Polar metabolites in human NALM6 leukemia cells treated with the copper chelator BCS, with or without inosine and uridine

NALM6 is a human B-cell precursor leukemia line. The cells were cultured with bathocuproinedisulfonic acid (BCS), a copper chelator, with 100 µM each of inosine and uridine, with both, or with neither. Copper deprivation compromises cytochrome c oxidase (complex IV) and so mitochondrial respiration. The added nucleosides can supply purine and pyrimidine salvage pathways.

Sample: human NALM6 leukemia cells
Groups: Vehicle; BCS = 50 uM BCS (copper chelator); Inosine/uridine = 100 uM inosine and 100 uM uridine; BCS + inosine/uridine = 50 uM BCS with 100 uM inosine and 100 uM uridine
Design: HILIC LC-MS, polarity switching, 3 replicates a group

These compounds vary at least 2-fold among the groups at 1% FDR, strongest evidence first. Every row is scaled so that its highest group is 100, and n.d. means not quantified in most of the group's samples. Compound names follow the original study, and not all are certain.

name	Vehicle	BCS	Inosine/uridine	BCS + inosine/uridine
IMP	6	27	5	100
Glycerol 3-phosphate	7	78	8	100
UTP	82	6	100	71
UDP-glucuronic acid	77	7	100	24
CTP	77	9	100	68
UDP	59	9	71	100
Carnitine	54	9	67	100
Sedoheptulose 7-phosphate	13	100	20	92
Sorbitol	18	79	18	100
Phosphoenolpyruvic acid	100	15	68	31
UMP	37	10	61	100
Succinyl-CoA	100	15	83	18
Aspartic acid	100	36	79	15
Lysine	22	100	22	89
N-Acetylmethionine	100	21	87	46
CAR 4:0	100	42	80	11
Cystathionine	100	20	86	61
Fructose 1,6-bisphosphate	33	99	27	100
5'-Methylthioadenosine	100	28	100	44
cis-Aconitic acid	100	30	80	24
Sarcosine	100	33	88	34
Alanine	100	33	89	34
3-Phosphoglyceric acid	100	37	71	63
Guanidoacetic acid	32	45	47	100
Citrulline	24	18	63	100
NADH	50	84	37	100
Betaine	100	42	99	47
GMP	36	100	41	89
Hypoxanthine	55	36	86	100
Ornithine	48	100	38	79
Serine	45	100	56	93
Adenine	57	70	100	35
Glutamine	46	100	48	92
Hypotaurine	100	52	61	41
Ribose 5-phosphate or Ribulose 5-phosphate	41	100	40	52
2-Oxoglutaric acid	100	45	83	47
GDP	51	79	48	100
CDP	100	61	87	49
Glutamic acid	63	100	49	99
Leucine	78	80	44	100

With BCS alone, pyrimidine nucleotides such as UTP and CTP fall to a small fraction of control, and inosine plus uridine largely restores them. Aspartic acid, succinyl-CoA and 2-oxoglutaric acid stay low in both BCS groups, consistent with a respiration defect that the nucleosides do not correct. IMP, glycerol 3-phosphate and NADH are raised in BCS-treated cells.